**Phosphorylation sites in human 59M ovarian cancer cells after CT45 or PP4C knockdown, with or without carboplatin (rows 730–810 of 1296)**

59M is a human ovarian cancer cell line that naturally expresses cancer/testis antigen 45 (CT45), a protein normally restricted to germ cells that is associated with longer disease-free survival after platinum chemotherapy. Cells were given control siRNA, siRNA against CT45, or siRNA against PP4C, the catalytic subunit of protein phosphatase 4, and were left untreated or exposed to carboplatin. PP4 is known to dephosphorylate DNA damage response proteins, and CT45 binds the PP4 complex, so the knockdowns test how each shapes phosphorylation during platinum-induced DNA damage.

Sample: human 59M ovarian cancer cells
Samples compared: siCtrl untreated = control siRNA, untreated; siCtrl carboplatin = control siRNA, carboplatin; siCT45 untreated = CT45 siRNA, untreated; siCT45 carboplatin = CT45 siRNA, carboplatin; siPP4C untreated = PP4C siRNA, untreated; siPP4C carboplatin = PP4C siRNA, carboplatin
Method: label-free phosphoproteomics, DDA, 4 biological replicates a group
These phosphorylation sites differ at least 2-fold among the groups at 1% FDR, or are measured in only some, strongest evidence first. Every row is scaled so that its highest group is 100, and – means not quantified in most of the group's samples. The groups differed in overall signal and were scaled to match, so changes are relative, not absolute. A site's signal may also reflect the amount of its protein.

Gene	Residue	Accession	Name	siCtrl untreated	siCtrl carboplatin	siCT45 untreated	siCT45 carboplatin	siPP4C untreated	siPP4C carboplatin
ATP2B1	S1155	P20020	Plasma membrane calcium-transporting ATPase 1	77	75	46	46	100	52
ARHGAP29	S519	Q52LW3	Rho GTPase-activating protein 29	83	100	39	–	42	31
NUDC	T145	Q9Y266	Nuclear migration protein nudC	100	53	67	37	76	42
EPB41L2	S715	O43491	Band 4.1-like protein 2	39	37	100	83	39	93
SPEN	S725	Q96T58	Msx2-interacting protein	28	–	65	70	100	57
DSG2	S700	Q14126	Desmoglein-2	51	42	100	74	50	50
RANBP2	S786	P49792	E3 SUMO-protein ligase RanBP2	33	35	79	–	78	100
RRAD	S39	P55042	GTP-binding protein RAD	62	100	33	44	30	40
PKN2	S583	Q16513	Serine/threonine-protein kinase N2	100	81	70	80	61	33
NHSL3	S215	Q9P206	NHS-like protein 3	100	78	–	–	30	–
LSM14A	S182	Q8ND56	Protein LSM14 homolog A	74	52	71	39	100	49
PTGIS	S221	Q16647	Prostacyclin synthase	96	100	42	–	59	46
JMJD1C	S317	Q15652	Probable JmjC domain-containing histone demethylation protein 2C	43	41	100	70	43	40
MAP1B	S1818	P46821	Microtubule-associated protein 1B	28	45	–	100	48	63
BCKDK	S31	O14874	Branched-chain alpha-ketoacid dehydrogenase kinase	55	100	28	57	45	73
PPP2R5A	S41	Q15172	Serine/threonine-protein phosphatase 2A 56 kDa regulatory subunit alpha isoform	91	35	100	60	44	37
CEP170	S630	Q5SW79	Centrosomal protein of 170 kDa	36	34	100	42	46	30
PPP1R2	S122	P41236	Protein phosphatase inhibitor 2	71	65	100	58	35	56
PPP2R5E	S33	Q16537	Serine/threonine-protein phosphatase 2A 56 kDa regulatory subunit epsilon isoform	79	85	100	33	71	69
HDLBP	S944	Q00341	Vigilin	100	62	71	39	94	59
TCP11L2	S50	Q8N4U5	T-complex protein 11-like protein 2	32	40	45	61	55	100
RBBP6	S861	Q7Z6E9	E3 ubiquitin-protein ligase RBBP6	85	100	44	37	69	64
CHERP	S813 and/or S815 and/or S817	Q8IWX8	Calcium homeostasis endoplasmic reticulum protein	–	36	78	100	63	75
PI4KA	S260	P42356	Phosphatidylinositol 4-kinase alpha	99	43	46	40	76	100
SMTN	S251	P53814	Smoothelin	47	47	100	91	77	94
EPN2	S173	O95208	Epsin-2	71	77	64	29	81	100
EPRS1	S885	P07814	Bifunctional glutamate/proline--tRNA ligase	48	100	65	81	47	31
DYNC1LI2	S383	O43237	Cytoplasmic dynein 1 light intermediate chain 2	54	35	100	40	72	61
CHCHD3	S50	Q9NX63	MICOS complex subunit MIC19	67	100	39	67	67	64
TASOR	S927	Q9UK61	Protein TASOR	66	63	29	–	100	65
PHRF1	S867	Q9P1Y6	PHD and RING finger domain-containing protein 1	85	35	100	47	87	74
GLYR1	S130 and/or S132	Q49A26	Cytokine-like nuclear factor N-PAC	45	44	95	100	68	76
SPAG9	S332	O60271	C-Jun-amino-terminal kinase-interacting protein 4	71	40	100	48	53	34
PHLDB1	S1004	Q86UU1	Pleckstrin homology-like domain family B member 1	38	45	100	69	57	51
MAP7D1	S399	Q3KQU3	MAP7 domain-containing protein 1	91	81	38	43	100	54
ZBTB21	S981 and/or S983	Q9ULJ3	Zinc finger and BTB domain-containing protein 21	46	55	37	75	73	100
ZNF185	S465	O15231	Zinc finger protein 185	72	94	30	100	87	96
LRRFIP1	S120	Q32MZ4	Leucine-rich repeat flightless-interacting protein 1	100	64	93	29	81	35
AKIRIN2	S18 and/or S21	Q53H80	Akirin-2	100	53	47	37	94	48
ASMTL	S239	O95671	Probable bifunctional dTTP/UTP pyrophosphatase/methyltransferase protein	100	86	67	51	44	38
BCLAF1	S183	Q9NYF8	Bcl-2-associated transcription factor 1	44	83	35	58	36	100
IL1RAP	S556	Q9NPH3	Interleukin-1 receptor accessory protein	43	48	56	75	87	100
TNIK	S707	Q9UKE5	TRAF2 and NCK-interacting protein kinase	81	100	39	–	62	50
ABI2	S227	Q9NYB9	Abl interactor 2	53	100	36	56	61	71
TRIM24	S811	O15164	Transcription intermediary factor 1-alpha	100	58	72	39	47	40
DCAF5	S655	Q96JK2	DDB1- and CUL4-associated factor 5	44	35	47	75	100	94
PI4KA	S256	P42356	Phosphatidylinositol 4-kinase alpha	100	59	67	30	51	71
TRAFD1	S327	O14545	TRAF-type zinc finger domain-containing protein 1	100	74	47	41	70	48
ANK2	S3823	Q01484	Ankyrin-2	55	41	100	77	85	77
MAP7D1	S548	Q3KQU3	MAP7 domain-containing protein 1	48	50	92	100	69	74
ADRM1	S211	Q16186	Proteasomal ubiquitin receptor ADRM1	–	100	34	58	68	53
ZDHHC5	S299	Q9C0B5	Palmitoyltransferase ZDHHC5	50	49	40	41	91	100
DDX54	S782	Q8TDD1	ATP-dependent RNA helicase DDX54	73	55	56	32	100	40
FIP1L1	S496	Q6UN15	Pre-mRNA 3'-end-processing factor FIP1	85	83	100	90	65	32
FHOD3	S763	Q2V2M9	FH1/FH2 domain-containing protein 3	85	100	36	–	–	–
TANC2	S235 and/or S238	Q9HCD6	Protein TANC2	51	62	56	100	36	41
SPAG9	S388 and/or S391	O60271	C-Jun-amino-terminal kinase-interacting protein 4	87	100	34	66	32	32
GOLGA4	S89 and/or S92	Q13439	Golgin subfamily A member 4	49	47	100	62	49	46
IRF2BP1	S436	Q8IU81	Interferon regulatory factor 2-binding protein 1	73	100	33	34	50	56
NPM3	S13 and/or S16 and/or T18	O75607	Nucleoplasmin-3	–	36	–	–	–	100
CDK7	S164	P50613	Cyclin-dependent kinase 7	97	78	100	37	52	52
PPP6R3	S524	Q5H9R7	Serine/threonine-protein phosphatase 6 regulatory subunit 3	56	38	94	100	92	96
NAA10	S209	P41227	N-alpha-acetyltransferase 10	100	70	75	48	66	48
DENND4C	S1003	Q5VZ89	DENN domain-containing protein 4C	44	63	35	100	58	–
RTN4	S863	Q9NQC3	Reticulon-4	100	89	–	–	34	–
UBE2J1	S266	Q9Y385	Ubiquitin-conjugating enzyme E2 J1	44	50	100	63	52	49
ANLN	S102	Q9NQW6	Anillin	33	58	37	88	51	100
FNBP1	S296	Q96RU3	Formin-binding protein 1	94	69	100	41	56	49
ABLIM3	S379	O94929	Actin-binding LIM protein 3	48	45	100	87	67	77
CLK1	T138	P49759	Dual specificity protein kinase CLK1	–	30	34	100	–	61
CLASP1	T1095	Q7Z460	CLIP-associating protein 1	53	65	31	62	48	100
NEFH	S511	P12036	Neurofilament heavy polypeptide	73	78	40	52	100	98
SLC16A1	S461	P53985	Monocarboxylate transporter 1	61	31	100	48	93	67
ALS2	S483	Q96Q42	Alsin	100	84	36	45	82	65
EDC4	S879	Q6P2E9	Enhancer of mRNA-decapping protein 4	93	100	56	55	37	54
RNF213	S2273	Q63HN8	E3 ubiquitin-protein ligase RNF213	–	32	45	–	100	92
MORC2	S725	Q9Y6X9	ATPase MORC2	35	45	97	45	63	100
UNC45A	T15	Q9H3U1	Protein unc-45 homolog A	30	100	47	–	82	–
AFDN	S564	P55196	Afadin	49	44	81	100	40	85
ANK2	S34	Q01484	Ankyrin-2	54	45	78	66	100	83
PRPF31	S439 and/or T440	Q8WWY3	U4/U6 small nuclear ribonucleoprotein Prp31	66	41	100	60	–	46